**Proteome of Drosophila melanogaster wing imaginal discs from wild-type, RpS3 heterozygous, and Xrp1/RpS3 double heterozygous larvae**

Wing imaginal discs were dissected from wandering third-instar fruit fly larvae of three genotypes: wild-type, heterozygous for a ribosomal protein gene (RpS3+/-, a 'Minute' mutant), and RpS3+/- also carrying one mutant copy of Xrp1. Minute cells grow slowly and are eliminated by wild-type neighbours in cell competition. Xrp1 is a bZIP transcription factor, acting with its partner Irbp18, that drives most Minute phenotypes, including stress responses and reduced translation. Halving the Xrp1 dose therefore shows which RpS3+/- changes depend on Xrp1.

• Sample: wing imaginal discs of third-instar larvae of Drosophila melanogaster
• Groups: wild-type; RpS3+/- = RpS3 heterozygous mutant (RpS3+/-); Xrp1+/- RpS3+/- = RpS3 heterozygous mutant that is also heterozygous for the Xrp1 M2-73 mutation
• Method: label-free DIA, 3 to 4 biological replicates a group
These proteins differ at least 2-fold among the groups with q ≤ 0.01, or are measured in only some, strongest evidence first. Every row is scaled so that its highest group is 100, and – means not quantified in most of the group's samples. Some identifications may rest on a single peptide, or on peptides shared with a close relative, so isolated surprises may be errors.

Gene	Name	wild-type	RpS3+/-	Xrp1+/- RpS3+/-
GstE6	Glutathione S transferase E6	3	100	14
AOX1	Aldehyde oxidase 2	6	100	9
Dmel\CG18547	IP11040p	13	100	17
Arc1	Activity-regulated cytoskeleton associated protein 1	7	100	11
Rdh1	NADP-retinol dehydrogenase	11	100	26
MRP	Multidrug-Resistance like protein 1, isoform I	27	100	19
Dmel\CG15784	IP13321p	7	100	13
Nt5b	5' nucleotidase B, isoform G	15	100	22
Dmel\CG3397	GH17980p	14	100	16
Cyp6d2	Probable cytochrome P450 6d2	–	100	14
Irbp18	GEO08928p1	21	100	42
Hsp67Ba	Heat shock protein 67B1	100	29	20
Ugt302K1	UDP-glucuronosyltransferase	25	100	28
Irbp	ATP-dependent DNA helicase 2 subunit 1	32	100	42
Nepl3	LD31822p	27	100	49
CG3568	ADP-ribosylarginine hydrolase CG3568	28	67	100
Ku80	ATP-dependent DNA helicase II subunit 2	28	100	41
JhI-26	Juvenile hormone-inducible protein 26	24	100	20
Dmel\CG6769	LD10434p	36	100	73
LTV1	Protein LTV1 homolog	39	100	91
RIOK2	non-specific serine/threonine protein kinase	38	100	82
Dmel\CG10581	IP06402p	29	100	73
rdog	LD17001p	17	100	–
Dmel\CG2641	FI24305p1	36	45	100
Dmel\CG2076	RH72958p	43	100	49
Tep4	Thioester-containing protein 4, isoform C	33	100	49
CG11005	LD44221p	45	100	40
Ugt302C1	GM04645p	40	100	44
Bcat	Branched-chain-amino-acid aminotransferase	23	34	100
Nmd3	60S ribosomal export protein NMD3	47	100	90
Sat	SD26038p	40	100	70
unmet	Carnosine N-methyltransferase unmet	82	28	100
ref(2)P	Protein ref(2)P	36	100	56
His1	Histone H1	100	35	39
Nep5	Neprilysin 5, isoform D	37	100	45
Cyp6a23/Cyp6a17/Cyp6a2/…	Probable cytochrome P450 6a23	–	100	37
rad50	DNA repair protein RAD50	46	100	46
puml	Pummelig, isoform A	41	100	46
nebu	HL01062p	100	33	40
GstE1	GH14654p	–	100	30
mre11	Double-strand break repair protein	47	100	53
l(2)SH0834	FI06463p	42	100	62
Mnn1	Menin	100	38	61
Cyp6d4	Probable cytochrome P450 6d4	49	100	43
Sbds	Ribosome maturation protein SBDS	50	100	67
CG9416-PA	FXNA-like protease	100	48	36
Dmel\CG12929	GEO10290p1	35	100	29
amd/Ddc	3,4-dihydroxyphenylacetaldehyde synthase	29	100	33
Cyp6a2/Cyp6a20/Cyp6a23/…	Cytochrome P450 6a2	–	100	32
scaf	Inactive serine protease scarface	37	100	40
Ugt36D1	UDP-glucuronosyltransferase	100	39	60
Tdp1	Tyrosyl-DNA phosphodiesterase 1	48	100	52
Dmel\CG10916	LD46221p	41	100	32
Nubp2	Cytosolic Fe-S cluster assembly factor Nubp2 homolog	37	100	55
Dmel\CG9953	Serine protease K12H4.7	49	72	100
pdgy	Luciferin 4-monooxygenase	100	49	55
Dif	Dorsal-related immunity factor Dif	36	100	57
Dmel\CG4382	FI17410p1	100	38	44
eIF6	Eukaryotic translation initiation factor 6	41	100	58
Dmel\CG11158	RH22417p	47	92	100
DNAlig3	DNA ligase	56	100	46
spn-E	Probable ATP-dependent RNA helicase spindle-E	43	100	48
Phgdh	GH03305p	100	44	59
CHKov1	CHK domain ov1	51	100	46
frac	FI18763p1	42	81	100
Dmel\CG3008	Serine/threonine-protein kinase RIO3	43	100	56
betaTub60D/betaTub56D/betaTub85D	Tubulin beta-3 chain	100	47	65
CG10162	Tr-type G domain-containing protein	48	100	59
Archease	Protein archease-like	50	100	68
CT12588	FI21252p1	100	46	88
Ctu2	Cytoplasmic tRNA 2-thiolation protein 2	48	100	74
Dmel\CG33643	Uncharacterized protein	100	51	49
Psat	Phosphoserine aminotransferase	100	50	53

Many proteins that peak in RpS3+/- discs are detoxification and stress enzymes, such as GstE6, Cyp6d2, UDP-glucuronosyltransferases and the transporter MRP; Arc1 and the Xrp1 partner Irbp18 also peak there. Many of these fall back most of the way toward wild-type levels when Xrp1 is also heterozygous. Ribosome biogenesis factors such as LTV1, RIOK2 and Nmd3 also peak in RpS3+/- but stay high with reduced Xrp1.